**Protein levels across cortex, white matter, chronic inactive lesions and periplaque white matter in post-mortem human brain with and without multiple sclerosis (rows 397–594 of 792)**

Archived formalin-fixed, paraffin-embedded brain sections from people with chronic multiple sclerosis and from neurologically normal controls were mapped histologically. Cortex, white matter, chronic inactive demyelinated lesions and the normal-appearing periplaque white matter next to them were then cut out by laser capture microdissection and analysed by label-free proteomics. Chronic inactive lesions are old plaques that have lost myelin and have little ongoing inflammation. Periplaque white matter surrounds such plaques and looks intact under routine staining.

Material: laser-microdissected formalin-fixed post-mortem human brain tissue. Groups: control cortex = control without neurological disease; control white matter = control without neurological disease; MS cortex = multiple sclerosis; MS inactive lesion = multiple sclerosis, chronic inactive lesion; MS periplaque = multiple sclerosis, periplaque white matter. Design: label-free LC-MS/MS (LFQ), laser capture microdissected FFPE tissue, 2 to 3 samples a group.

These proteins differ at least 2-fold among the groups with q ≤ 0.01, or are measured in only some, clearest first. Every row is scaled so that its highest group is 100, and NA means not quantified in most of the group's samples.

Beta-1-syntrophin (SNTB1): control cortex = 16, control white matter = 23, MS cortex = 11, MS inactive lesion = 100, MS periplaque = 40; Electrogenic aspartate/glutamate antiporter SLC25A12, mitochondrial (SLC25A12): control cortex = 90, control white matter = 30, MS cortex = 100, MS inactive lesion = 12, MS periplaque = 32; Methanethiol oxidase (SELENBP1): control cortex = 19, control white matter = 28, MS cortex = 24, MS inactive lesion = 100, MS periplaque = 49; Alpha-synuclein (SNCA): control cortex = 100, control white matter = 49, MS cortex = 83, MS inactive lesion = 22, MS periplaque = 27; AP-3 complex subunit mu-2 (AP3M2): control cortex = 99, control white matter = 26, MS cortex = 100, MS inactive lesion = 12, MS periplaque = 22; NADH dehydrogenase [ubiquinone] 1 alpha subcomplex subunit 7 (NDUFA7): control cortex = 69, control white matter = 21, MS cortex = 100, MS inactive lesion = 19, MS periplaque = 15; Hepatoma-derived growth factor (HDGF): control cortex = 18, control white matter = 100, MS cortex = 27, MS inactive lesion = NA, MS periplaque = 82; Metabotropic glutamate receptor 2 (GRM2): control cortex = 74, control white matter = 14, MS cortex = 100, MS inactive lesion = NA, MS periplaque = 12; Protein transport protein Sec23A (SEC23A): control cortex = 91, control white matter = 12, MS cortex = 100, MS inactive lesion = NA, MS periplaque = 40; BAG family molecular chaperone regulator 3 (BAG3): control cortex = 17, control white matter = 20, MS cortex = 12, MS inactive lesion = 100, MS periplaque = 37; Transmembrane protein 65 (TMEM65): control cortex = 100, control white matter = 23, MS cortex = 83, MS inactive lesion = 16, MS periplaque = 37; Syntaxin-binding protein 3 (STXBP3): control cortex = 27, control white matter = 100, MS cortex = 17, MS inactive lesion = 82, MS periplaque = 87; StAR-related lipid transfer protein 7, mitochondrial (STARD7): control cortex = 28, control white matter = 43, MS cortex = 17, MS inactive lesion = 100, MS periplaque = 43; Guanine nucleotide-binding protein subunit beta-5 (GNB5): control cortex = 100, control white matter = 20, MS cortex = 82, MS inactive lesion = 20, MS periplaque = 18; Vacuolar protein sorting-associated protein 52 homolog (VPS52): control cortex = 100, control white matter = 33, MS cortex = 90, MS inactive lesion = 16, MS periplaque = 15; Ethylmalonyl-CoA decarboxylase (ECHDC1): control cortex = 28, control white matter = 85, MS cortex = 28, MS inactive lesion = 100, MS periplaque = 80; Protein tyrosine phosphatase type IVA 2 (PTP4A2/PTP4A1): control cortex = 20, control white matter = 70, MS cortex = 21, MS inactive lesion = 100, MS periplaque = 38; Proline-rich transmembrane protein 2 (PRRT2): control cortex = 82, control white matter = 33, MS cortex = 100, MS inactive lesion = 17, MS periplaque = 30; Laminin subunit gamma-1 (LAMC1): control cortex = 28, control white matter = 37, MS cortex = 24, MS inactive lesion = 100, MS periplaque = 47; Regucalcin (RGN): control cortex = 15, control white matter = 43, MS cortex = 23, MS inactive lesion = 100, MS periplaque = 39; LEM domain-containing protein 2 (LEMD2): control cortex = 15, control white matter = 42, MS cortex = 27, MS inactive lesion = NA, MS periplaque = 100; Dihydropteridine reductase (QDPR): control cortex = 28, control white matter = 100, MS cortex = 26, MS inactive lesion = 25, MS periplaque = 61.
Plastin-3 (PLS3): control cortex = 22, control white matter = 83, MS cortex = 23, MS inactive lesion = 53, MS periplaque = 100; Four and a half LIM domains protein 1 (FHL1): control cortex = 18, control white matter = 36, MS cortex = 23, MS inactive lesion = 100, MS periplaque = 36; Fumarylacetoacetase (FAH): control cortex = 18, control white matter = 50, MS cortex = 19, MS inactive lesion = 100, MS periplaque = 40; Alpha-amylase 1A (AMY1A/AMY1C/AMY1B/…): control cortex = 16, control white matter = 20, MS cortex = 27, MS inactive lesion = 100, MS periplaque = 38; Guanine nucleotide-binding protein G(i) subunit alpha-3 (GNAI3): control cortex = 23, control white matter = 45, MS cortex = 23, MS inactive lesion = 100, MS periplaque = 54; Pre-B-cell leukemia transcription factor-interacting protein 1 (PBXIP1): control cortex = 22, control white matter = 33, MS cortex = 20, MS inactive lesion = 100, MS periplaque = 60; Transketolase (TKT): control cortex = 31, control white matter = 56, MS cortex = 29, MS inactive lesion = 100, MS periplaque = 62; NADH dehydrogenase [ubiquinone] 1 beta subcomplex subunit 9 (NDUFB9): control cortex = 100, control white matter = 35, MS cortex = 74, MS inactive lesion = 27, MS periplaque = 25; Cell adhesion molecule 4 (CADM4): control cortex = 19, control white matter = 100, MS cortex = 21, MS inactive lesion = 40, MS periplaque = 69; Flotillin-2 (FLOT2): control cortex = 77, control white matter = 33, MS cortex = 100, MS inactive lesion = 19, MS periplaque = 30; Tubulin alpha-1B chain (TUBA1B): control cortex = 85, control white matter = 100, MS cortex = 73, MS inactive lesion = 17, MS periplaque = 59; P2Y purinoceptor 12 (P2RY12): control cortex = 36, control white matter = 90, MS cortex = 16, MS inactive lesion = 100, MS periplaque = 85; Histone H2A type 1-J (H2AC14/H2AC12/H2AJ/…): control cortex = 25, control white matter = 65, MS cortex = 28, MS inactive lesion = 45, MS periplaque = 100; Ribosome maturation protein SBDS (SBDS): control cortex = 31, control white matter = 100, MS cortex = 30, MS inactive lesion = 81, MS periplaque = 92; Reticulon-1 (RTN1): control cortex = 98, control white matter = 73, MS cortex = 100, MS inactive lesion = 21, MS periplaque = 47; Ubiquitin carboxyl-terminal hydrolase 7 (USP7): control cortex = 94, control white matter = 39, MS cortex = 100, MS inactive lesion = 20, MS periplaque = 39; Septin-2 (SEPTIN2): control cortex = 30, control white matter = 70, MS cortex = 28, MS inactive lesion = 90, MS periplaque = 100; NADH dehydrogenase [ubiquinone] iron-sulfur protein 3, mitochondrial (NDUFS3): control cortex = 100, control white matter = 34, MS cortex = 86, MS inactive lesion = 15, MS periplaque = 29; NADH dehydrogenase [ubiquinone] iron-sulfur protein 2, mitochondrial (NDUFS2): control cortex = 100, control white matter = 33, MS cortex = 87, MS inactive lesion = 22, MS periplaque = 30; Nicotinamide phosphoribosyltransferase (NAMPT): control cortex = 20, control white matter = 40, MS cortex = 19, MS inactive lesion = 100, MS periplaque = 46; Sorting nexin-4 (SNX4): control cortex = 100, control white matter = 68, MS cortex = 94, MS inactive lesion = 13, MS periplaque = 73; Epidermal growth factor receptor substrate 15 (EPS15): control cortex = 23, control white matter = 93, MS cortex = 22, MS inactive lesion = 63, MS periplaque = 100.
Histone H1.0 (H1-0): control cortex = 26, control white matter = 72, MS cortex = 33, MS inactive lesion = 79, MS periplaque = 100; Leucine-rich PPR motif-containing protein, mitochondrial (LRPPRC): control cortex = 100, control white matter = 50, MS cortex = 92, MS inactive lesion = 23, MS periplaque = 40; Tyrosine-protein phosphatase non-receptor type substrate 1 (SIRPA): control cortex = 91, control white matter = 55, MS cortex = 100, MS inactive lesion = 24, MS periplaque = 39; Alpha-actinin-1 (ACTN1): control cortex = 100, control white matter = 29, MS cortex = 99, MS inactive lesion = 35, MS periplaque = 36; Ribonuclease inhibitor (RNH1): control cortex = 30, control white matter = 100, MS cortex = 35, MS inactive lesion = 90, MS periplaque = 91; Heterogeneous nuclear ribonucleoprotein F (HNRNPF): control cortex = 20, control white matter = 50, MS cortex = 36, MS inactive lesion = 100, MS periplaque = 75; Growth arrest-specific protein 7 (GAS7): control cortex = 99, control white matter = 74, MS cortex = 100, MS inactive lesion = 15, MS periplaque = 45; Malate dehydrogenase, mitochondrial (MDH2): control cortex = 100, control white matter = 44, MS cortex = 94, MS inactive lesion = 26, MS periplaque = 38; ELAV-like protein 4 (ELAVL4): control cortex = 77, control white matter = 47, MS cortex = 100, MS inactive lesion = 19, MS periplaque = 47; Cytochrome b-c1 complex subunit 9 (UQCR10): control cortex = 100, control white matter = 32, MS cortex = 84, MS inactive lesion = 25, MS periplaque = 25; Isoamyl acetate-hydrolyzing esterase 1 homolog (IAH1): control cortex = 100, control white matter = 42, MS cortex = 98, MS inactive lesion = 15, MS periplaque = 88; P2X purinoceptor 7 (P2RX7): control cortex = 30, control white matter = 100, MS cortex = 21, MS inactive lesion = NA, MS periplaque = 88; NudC domain-containing protein 2 (NUDCD2): control cortex = 19, control white matter = 45, MS cortex = 30, MS inactive lesion = 100, MS periplaque = 64; Dual specificity calcium/calmodulin-dependent 3',5'-cyclic nucleotide phosphodiesterase 1B (PDE1B): control cortex = 78, control white matter = 21, MS cortex = 100, MS inactive lesion = NA, MS periplaque = 26; Histone H2A.V (H2AZ2/H2AZ1): control cortex = 19, control white matter = 69, MS cortex = 23, MS inactive lesion = 65, MS periplaque = 100; Methyl-CpG-binding protein 2 (MECP2): control cortex = 35, control white matter = 79, MS cortex = 45, MS inactive lesion = 16, MS periplaque = 100; NADH dehydrogenase [ubiquinone] 1 beta subcomplex subunit 7 (NDUFB7): control cortex = 97, control white matter = 27, MS cortex = 100, MS inactive lesion = 20, MS periplaque = 23; Rho guanine nucleotide exchange factor 7 (ARHGEF7): control cortex = 100, control white matter = 24, MS cortex = 92, MS inactive lesion = NA, MS periplaque = 39; Metaxin-1 (MTX1): control cortex = 88, control white matter = 25, MS cortex = 100, MS inactive lesion = NA, MS periplaque = 27; Glycogen phosphorylase, muscle form (PYGM): control cortex = 34, control white matter = 22, MS cortex = 23, MS inactive lesion = 100, MS periplaque = 24; [Pyruvate dehydrogenase (acetyl-transferring)] kinase isozyme 3, mitochondrial (PDK3): control cortex = 100, control white matter = 29, MS cortex = 79, MS inactive lesion = 21, MS periplaque = 34; Adenylate kinase isoenzyme 1 (AK1): control cortex = 19, control white matter = 21, MS cortex = 20, MS inactive lesion = 100, MS periplaque = 32.
ATP synthase F(0) complex subunit f, mitochondrial (ATP5MF): control cortex = 100, control white matter = 27, MS cortex = 96, MS inactive lesion = 28, MS periplaque = 39; Aflatoxin B1 aldehyde reductase member 2 (AKR7A2): control cortex = 27, control white matter = 76, MS cortex = 28, MS inactive lesion = 100, MS periplaque = 59; Histone-lysine N-methyltransferase SETD7 (SETD7): control cortex = 20, control white matter = 44, MS cortex = 17, MS inactive lesion = 100, MS periplaque = 36; Synaptotagmin-7 (SYT7): control cortex = 100, control white matter = 25, MS cortex = 92, MS inactive lesion = NA, MS periplaque = NA; Dipeptidyl peptidase 3 (DPP3): control cortex = 35, control white matter = 100, MS cortex = 23, MS inactive lesion = 58, MS periplaque = 72; 6-phosphogluconolactonase (PGLS): control cortex = 33, control white matter = 84, MS cortex = 30, MS inactive lesion = 100, MS periplaque = 71; Ferritin heavy chain (FTH1): control cortex = 22, control white matter = 100, MS cortex = 24, MS inactive lesion = 41, MS periplaque = 80; Cytosolic non-specific dipeptidase (CNDP2): control cortex = 34, control white matter = 96, MS cortex = 33, MS inactive lesion = 97, MS periplaque = 100; Large neutral amino acids transporter small subunit 1 (SLC7A5): control cortex = 50, control white matter = 21, MS cortex = 49, MS inactive lesion = 100, MS periplaque = 32; Beta-synuclein (SNCB): control cortex = 100, control white matter = 60, MS cortex = 53, MS inactive lesion = 18, MS periplaque = 30; Ezrin (EZR): control cortex = 22, control white matter = 27, MS cortex = 26, MS inactive lesion = 100, MS periplaque = 42; Membrane protein MLC1 (MLC1): control cortex = 20, control white matter = 23, MS cortex = 25, MS inactive lesion = 100, MS periplaque = 45; Dynamin-like GTPase OPA1, mitochondrial (OPA1): control cortex = 92, control white matter = 38, MS cortex = 100, MS inactive lesion = 21, MS periplaque = 39; Amidophosphoribosyltransferase (PPAT): control cortex = 27, control white matter = 49, MS cortex = 23, MS inactive lesion = 100, MS periplaque = 68; Cytochrome c oxidase subunit 7A2-like, mitochondrial (COX7A2L): control cortex = 100, control white matter = 17, MS cortex = 97, MS inactive lesion = NA, MS periplaque = NA; Neurofilament medium polypeptide (NEFM): control cortex = 24, control white matter = 86, MS cortex = 25, MS inactive lesion = 100, MS periplaque = 92; Charged multivesicular body protein 4a (CHMP4A): control cortex = 22, control white matter = 100, MS cortex = 25, MS inactive lesion = NA, MS periplaque = 92; Calcium uniporter protein, mitochondrial (MCU): control cortex = 100, control white matter = 23, MS cortex = 77, MS inactive lesion = 30, MS periplaque = 22; Twinfilin-1 (TWF1): control cortex = 25, control white matter = 67, MS cortex = 35, MS inactive lesion = 100, MS periplaque = 65; Calpain-1 catalytic subunit (CAPN1): control cortex = 30, control white matter = 44, MS cortex = 33, MS inactive lesion = 100, MS periplaque = 68; Stromal interaction molecule 1 (STIM1): control cortex = 100, control white matter = NA, MS cortex = 87, MS inactive lesion = 23, MS periplaque = 50; NADH dehydrogenase [ubiquinone] flavoprotein 1, mitochondrial (NDUFV1): control cortex = 100, control white matter = 40, MS cortex = 90, MS inactive lesion = 20, MS periplaque = 33.
Tubulin beta-2B chain (TUBB2B): control cortex = 28, control white matter = 49, MS cortex = 25, MS inactive lesion = 100, MS periplaque = 63; WD repeat-containing protein 44 (WDR44): control cortex = 30, control white matter = 59, MS cortex = 40, MS inactive lesion = NA, MS periplaque = 100; Hexokinase-1 (HK1): control cortex = 95, control white matter = 39, MS cortex = 100, MS inactive lesion = 28, MS periplaque = 32; NADH-ubiquinone oxidoreductase 75 kDa subunit, mitochondrial (NDUFS1): control cortex = 100, control white matter = 44, MS cortex = 84, MS inactive lesion = 23, MS periplaque = 36; Vacuolar protein sorting-associated protein 45 (VPS45): control cortex = 85, control white matter = 29, MS cortex = 100, MS inactive lesion = 23, MS periplaque = 27; WD repeat-containing protein 47 (WDR47): control cortex = 100, control white matter = 55, MS cortex = 99, MS inactive lesion = 20, MS periplaque = 29; Heme-binding protein 1 (HEBP1): control cortex = 28, control white matter = 100, MS cortex = 34, MS inactive lesion = 30, MS periplaque = 82; CLIP-associating protein 2 (CLASP2): control cortex = 60, control white matter = 100, MS cortex = 55, MS inactive lesion = 18, MS periplaque = 51; Syntaxin-1B (STX1B): control cortex = 82, control white matter = 34, MS cortex = 100, MS inactive lesion = 17, MS periplaque = 26; Beta-adducin (ADD2): control cortex = 92, control white matter = 56, MS cortex = 100, MS inactive lesion = 18, MS periplaque = 42; Cytochrome b-c1 complex subunit 8 (UQCRQ): control cortex = 100, control white matter = 44, MS cortex = 79, MS inactive lesion = 27, MS periplaque = 35; UDP-N-acetylhexosamine pyrophosphorylase-like protein 1 (UAP1L1): control cortex = 39, control white matter = 97, MS cortex = 18, MS inactive lesion = NA, MS periplaque = 100; Succinyl-CoA:3-ketoacid coenzyme A transferase 1, mitochondrial (OXCT1): control cortex = 85, control white matter = 40, MS cortex = 100, MS inactive lesion = 24, MS periplaque = 25; Mitochondrial fission factor (MFF): control cortex = 92, control white matter = 29, MS cortex = 100, MS inactive lesion = NA, MS periplaque = 26; Oxysterol-binding protein-related protein 8 (OSBPL8): control cortex = 98, control white matter = 64, MS cortex = 100, MS inactive lesion = 26, MS periplaque = 70; Mitochondrial 2-oxoglutarate/malate carrier protein (SLC25A11): control cortex = 100, control white matter = 41, MS cortex = 82, MS inactive lesion = 28, MS periplaque = 31; BRO1 domain-containing protein BROX (BROX): control cortex = 32, control white matter = 77, MS cortex = 31, MS inactive lesion = 100, MS periplaque = 70; Fascin (FSCN1): control cortex = 49, control white matter = 100, MS cortex = 50, MS inactive lesion = 33, MS periplaque = 58; Non-histone chromosomal protein HMG-17 (HMGN2/HMGN3): control cortex = 17, control white matter = 70, MS cortex = 22, MS inactive lesion = 24, MS periplaque = 100; Major prion protein (PRNP): control cortex = 56, control white matter = 100, MS cortex = 63, MS inactive lesion = 28, MS periplaque = 60; Mannosyl-oligosaccharide glucosidase (MOGS): control cortex = 100, control white matter = 83, MS cortex = 86, MS inactive lesion = 18, MS periplaque = 55; Adenine phosphoribosyltransferase (APRT): control cortex = 30, control white matter = 60, MS cortex = 30, MS inactive lesion = 100, MS periplaque = 71.
Hyccin 2 (HYCC2): control cortex = 54, control white matter = 21, MS cortex = 50, MS inactive lesion = 100, MS periplaque = 40; AP-2 complex subunit alpha-1 (AP2A1): control cortex = 100, control white matter = 52, MS cortex = 90, MS inactive lesion = 30, MS periplaque = 41; Clathrin coat assembly protein AP180 (SNAP91): control cortex = 100, control white matter = 42, MS cortex = 94, MS inactive lesion = 23, MS periplaque = 34; Erlin-2 (ERLIN2): control cortex = 25, control white matter = 68, MS cortex = 27, MS inactive lesion = 100, MS periplaque = 96; V-type proton ATPase subunit D (ATP6V1D): control cortex = 100, control white matter = 50, MS cortex = 78, MS inactive lesion = 19, MS periplaque = 45; Trifunctional enzyme subunit beta, mitochondrial (HADHB): control cortex = 32, control white matter = 77, MS cortex = 31, MS inactive lesion = 100, MS periplaque = 93; Sorting nexin-18 (SNX18): control cortex = 29, control white matter = 100, MS cortex = 23, MS inactive lesion = 64, MS periplaque = 83; Carboxymethylenebutenolidase homolog (CMBL): control cortex = 23, control white matter = 28, MS cortex = 27, MS inactive lesion = 100, MS periplaque = 46; TSC22 domain family protein 4 (TSC22D4): control cortex = 25, control white matter = 55, MS cortex = NA, MS inactive lesion = 100, MS periplaque = 77; Bisphosphoglycerate mutase (BPGM): control cortex = 37, control white matter = 69, MS cortex = 30, MS inactive lesion = 100, MS periplaque = 58; Histone H2B type 1-J (H2BC11/H2BC21/H2BC3): control cortex = 25, control white matter = 64, MS cortex = 33, MS inactive lesion = 59, MS periplaque = 100; Ras-related protein R-Ras2 (RRAS2): control cortex = 25, control white matter = 40, MS cortex = 21, MS inactive lesion = 100, MS periplaque = 37; Protocadherin-1 (PCDH1): control cortex = 87, control white matter = 24, MS cortex = 100, MS inactive lesion = 46, MS periplaque = NA; ATP synthase peripheral stalk subunit b, mitochondrial (ATP5PB): control cortex = 89, control white matter = 31, MS cortex = 100, MS inactive lesion = 55, MS periplaque = 33; Transaldolase (TALDO1): control cortex = 22, control white matter = 79, MS cortex = 23, MS inactive lesion = 50, MS periplaque = 100; Sideroflexin-3 (SFXN3): control cortex = 100, control white matter = 45, MS cortex = 97, MS inactive lesion = 23, MS periplaque = 35; Integrin alpha-7 (ITGA7): control cortex = NA, control white matter = 18, MS cortex = 21, MS inactive lesion = 100, MS periplaque = 39; Collagen alpha-1(XXI) chain (COL21A1): control cortex = NA, control white matter = NA, MS cortex = NA, MS inactive lesion = 100, MS periplaque = 20; Na(+)/H(+) exchange regulatory cofactor NHE-RF1 (NHERF1): control cortex = 28, control white matter = 100, MS cortex = 27, MS inactive lesion = 86, MS periplaque = 75; Guanine nucleotide-binding protein G(o) subunit alpha (GNAO1): control cortex = 98, control white matter = 59, MS cortex = 100, MS inactive lesion = 33, MS periplaque = 45; Cytochrome b-c1 complex subunit 2, mitochondrial (UQCRC2): control cortex = 100, control white matter = 40, MS cortex = 79, MS inactive lesion = 28, MS periplaque = 30; Cytochrome b-c1 complex subunit 1, mitochondrial (UQCRC1): control cortex = 100, control white matter = 46, MS cortex = 93, MS inactive lesion = 30, MS periplaque = 40.
Phosphatidylinositol 4-phosphate 5-kinase type-1 gamma (PIP5K1C): control cortex = 100, control white matter = 35, MS cortex = 73, MS inactive lesion = NA, MS periplaque = 26; Queuosine 5'-phosphate N-glycosylase/hydrolase (QNG1): control cortex = 21, control white matter = 74, MS cortex = 22, MS inactive lesion = 100, MS periplaque = 57; Unconventional myosin-VI (MYO6): control cortex = 24, control white matter = 80, MS cortex = 23, MS inactive lesion = 21, MS periplaque = 100; NADH dehydrogenase [ubiquinone] 1 alpha subcomplex subunit 2 (NDUFA2): control cortex = 100, control white matter = 42, MS cortex = 92, MS inactive lesion = 26, MS periplaque = 35; Extracellular superoxide dismutase [Cu-Zn] (SOD3): control cortex = 25, control white matter = 26, MS cortex = 18, MS inactive lesion = 100, MS periplaque = 46; N-acetylglucosamine-6-phosphate deacetylase (AMDHD2): control cortex = 28, control white matter = 100, MS cortex = 26, MS inactive lesion = 76, MS periplaque = 50; Integrin alpha-2 (ITGA2): control cortex = 23, control white matter = 91, MS cortex = 29, MS inactive lesion = 100, MS periplaque = 66; Neurofascin (NFASC): control cortex = 57, control white matter = 100, MS cortex = 56, MS inactive lesion = 30, MS periplaque = 56; Argininosuccinate synthase (ASS1): control cortex = 19, control white matter = 38, MS cortex = 22, MS inactive lesion = 100, MS periplaque = 47; ADP/ATP translocase 3 (SLC25A6): control cortex = 100, control white matter = 44, MS cortex = 92, MS inactive lesion = 31, MS periplaque = 39; Phosphoglucomutase-1 (PGM1): control cortex = 28, control white matter = 51, MS cortex = 30, MS inactive lesion = 100, MS periplaque = 48; Protein NDRG1 (NDRG1): control cortex = 27, control white matter = 82, MS cortex = 26, MS inactive lesion = 26, MS periplaque = 100; AP-2 complex subunit alpha-2 (AP2A2): control cortex = 100, control white matter = 39, MS cortex = 89, MS inactive lesion = 33, MS periplaque = 34; Histone H4 (H4C1): control cortex = 26, control white matter = 71, MS cortex = 26, MS inactive lesion = 42, MS periplaque = 100; Glutathione S-transferase Mu 3 (GSTM3): control cortex = 22, control white matter = 22, MS cortex = 49, MS inactive lesion = 100, MS periplaque = 62; Laminin subunit beta-2 (LAMB2): control cortex = 32, control white matter = 42, MS cortex = 30, MS inactive lesion = 100, MS periplaque = 48; GTP-binding protein Di-Ras1 (DIRAS1): control cortex = 97, control white matter = 59, MS cortex = 100, MS inactive lesion = 26, MS periplaque = 36; Dynamin-1 (DNM1): control cortex = 99, control white matter = 42, MS cortex = 100, MS inactive lesion = 24, MS periplaque = 40; Glyoxylate reductase/hydroxypyruvate reductase (GRHPR): control cortex = 39, control white matter = 100, MS cortex = 37, MS inactive lesion = 77, MS periplaque = 80; Protein phosphatase 3 catalytic subunit alpha (PPP3CA): control cortex = 100, control white matter = 52, MS cortex = 96, MS inactive lesion = 28, MS periplaque = 35; Interferon-inducible double-stranded RNA-dependent protein kinase activator A (PRKRA): control cortex = 63, control white matter = 32, MS cortex = 100, MS inactive lesion = 26, MS periplaque = 43; Flavin reductase (NADPH) (BLVRB): control cortex = 24, control white matter = 41, MS cortex = 20, MS inactive lesion = 100, MS periplaque = 41.
Amyloid-beta precursor protein (APP): control cortex = 49, control white matter = 100, MS cortex = 43, MS inactive lesion = 24, MS periplaque = 56; Cytoplasmic dynein 1 intermediate chain 2 (DYNC1I2): control cortex = 38, control white matter = 100, MS cortex = 21, MS inactive lesion = 45, MS periplaque = 92; NADH dehydrogenase [ubiquinone] iron-sulfur protein 5 (NDUFS5): control cortex = 100, control white matter = 34, MS cortex = 94, MS inactive lesion = 22, MS periplaque = 35; ATPase inhibitor, mitochondrial (ATP5IF1): control cortex = 100, control white matter = 26, MS cortex = 83, MS inactive lesion = 24, MS periplaque = 29; Stearoyl-CoA desaturase 5 (SCD5): control cortex = 27, control white matter = 100, MS cortex = 46, MS inactive lesion = 51, MS periplaque = 96; Grancalcin (GCA): control cortex = 31, control white matter = 86, MS cortex = 41, MS inactive lesion = 53, MS periplaque = 100; Contactin-2 (CNTN2): control cortex = 24, control white matter = 100, MS cortex = 24, MS inactive lesion = 24, MS periplaque = 70; Aminoacylase-1 (ACY1): control cortex = 27, control white matter = 30, MS cortex = 35, MS inactive lesion = 100, MS periplaque = 58; Glutathione S-transferase Mu 2 (GSTM2): control cortex = 23, control white matter = 25, MS cortex = 25, MS inactive lesion = 100, MS periplaque = 41; APC membrane recruitment protein 2 (AMER2): control cortex = 28, control white matter = 100, MS cortex = 23, MS inactive lesion = NA, MS periplaque = 96; Nidogen-1 (NID1): control cortex = 28, control white matter = 46, MS cortex = 26, MS inactive lesion = 100, MS periplaque = 40; Protein EFR3 homolog B (EFR3B): control cortex = 100, control white matter = 23, MS cortex = 80, MS inactive lesion = NA, MS periplaque = NA; Neuronal-specific septin-3 (SEPTIN3): control cortex = 100, control white matter = 29, MS cortex = 98, MS inactive lesion = 46, MS periplaque = 31; Cadherin-13 (CDH13): control cortex = 100, control white matter = NA, MS cortex = 87, MS inactive lesion = 21, MS periplaque = NA; Stomatin (STOM): control cortex = 36, control white matter = 70, MS cortex = 24, MS inactive lesion = 100, MS periplaque = 74; 5'-3' exonuclease PLD3 (PLD3): control cortex = 100, control white matter = 54, MS cortex = 70, MS inactive lesion = 36, MS periplaque = 27; Protein SCAI (SCAI): control cortex = 80, control white matter = 34, MS cortex = 100, MS inactive lesion = NA, MS periplaque = 22; Leucine-rich repeat and immunoglobulin-like domain-containing nogo receptor-interacting protein 1 (LINGO1): control cortex = 100, control white matter = 29, MS cortex = 88, MS inactive lesion = NA, MS periplaque = 23; EH domain-containing protein 3 (EHD3): control cortex = 100, control white matter = 65, MS cortex = 100, MS inactive lesion = 27, MS periplaque = 49; Stathmin (STMN1): control cortex = 58, control white matter = 100, MS cortex = 64, MS inactive lesion = 31, MS periplaque = 69; CD81 antigen (CD81): control cortex = 26, control white matter = 100, MS cortex = 28, MS inactive lesion = NA, MS periplaque = 61; Cell cycle exit and neuronal differentiation protein 1 (CEND1): control cortex = 94, control white matter = 46, MS cortex = 100, MS inactive lesion = 29, MS periplaque = 27.
Aldo-keto reductase family 1 member A1 (AKR1A1): control cortex = 35, control white matter = 72, MS cortex = 38, MS inactive lesion = 100, MS periplaque = 72; Putative heat shock protein HSP 90-beta 2 (HSP90AB2P): control cortex = 96, control white matter = 68, MS cortex = 100, MS inactive lesion = 22, MS periplaque = 70; ATP synthase peripheral stalk subunit d, mitochondrial (ATP5PD): control cortex = 100, control white matter = 33, MS cortex = 99, MS inactive lesion = 23, MS periplaque = 39; Guanine nucleotide-binding protein G(I)/G(S)/G(O) subunit gamma-10 (GNG10): control cortex = 23, control white matter = 100, MS cortex = 28, MS inactive lesion = 36, MS periplaque = 86; Clathrin light chain A (CLTA): control cortex = 80, control white matter = 54, MS cortex = 100, MS inactive lesion = 33, MS periplaque = 39; Dynamin-3 (DNM3): control cortex = 96, control white matter = 88, MS cortex = 100, MS inactive lesion = 26, MS periplaque = 73; 3-hydroxyisobutyrate dehydrogenase, mitochondrial (HIBADH): control cortex = 100, control white matter = 72, MS cortex = 97, MS inactive lesion = 22, MS periplaque = 68; Phosphatidylinositol 5-phosphate 4-kinase type-2 beta (PIP4K2B): control cortex = 100, control white matter = 52, MS cortex = 97, MS inactive lesion = 27, MS periplaque = 45; ATP synthase subunit epsilon-like protein, mitochondrial (ATP5F1EP2/ATP5F1E): control cortex = 100, control white matter = 37, MS cortex = 97, MS inactive lesion = 36, MS periplaque = 30; Sodium- and chloride-dependent GABA transporter 3 (SLC6A11): control cortex = 72, control white matter = 24, MS cortex = 100, MS inactive lesion = 98, MS periplaque = NA; Clathrin light chain B (CLTB): control cortex = 89, control white matter = 42, MS cortex = 100, MS inactive lesion = 33, MS periplaque = 32; Thioredoxin domain-containing protein 17 (TXNDC17): control cortex = 41, control white matter = 62, MS cortex = 32, MS inactive lesion = 100, MS periplaque = 51; [Pyruvate dehydrogenase (acetyl-transferring)] kinase isozyme 2, mitochondrial (PDK2): control cortex = 95, control white matter = 31, MS cortex = 100, MS inactive lesion = 53, MS periplaque = 34; Annexin A6 (ANXA6): control cortex = 33, control white matter = 61, MS cortex = 41, MS inactive lesion = 100, MS periplaque = 94; Non-selective voltage-gated ion channel VDAC3 (VDAC3): control cortex = 91, control white matter = 29, MS cortex = 100, MS inactive lesion = 31, MS periplaque = 37; Engulfment and cell motility protein 1 (ELMO1): control cortex = 42, control white matter = 97, MS cortex = 41, MS inactive lesion = 28, MS periplaque = 100; Dihydrolipoyllysine-residue acetyltransferase component of pyruvate dehydrogenase complex, mitochondrial (DLAT): control cortex = 100, control white matter = 42, MS cortex = 91, MS inactive lesion = 33, MS periplaque = 40; Pyruvate dehydrogenase E1 component subunit alpha, somatic form, mitochondrial (PDHA1): control cortex = 100, control white matter = 43, MS cortex = 100, MS inactive lesion = 31, MS periplaque = 38; Atlastin-1 (ATL1): control cortex = 96, control white matter = 83, MS cortex = 100, MS inactive lesion = 25, MS periplaque = 51; Cytochrome c oxidase subunit 6A1, mitochondrial (COX6A1): control cortex = 100, control white matter = NA, MS cortex = 87, MS inactive lesion = NA, MS periplaque = 28; AP-2 complex subunit beta (AP2B1): control cortex = 100, control white matter = 50, MS cortex = 96, MS inactive lesion = 36, MS periplaque = 43; Neuronal membrane glycoprotein M6-a (GPM6A): control cortex = 81, control white matter = 27, MS cortex = 100, MS inactive lesion = 44, MS periplaque = 33.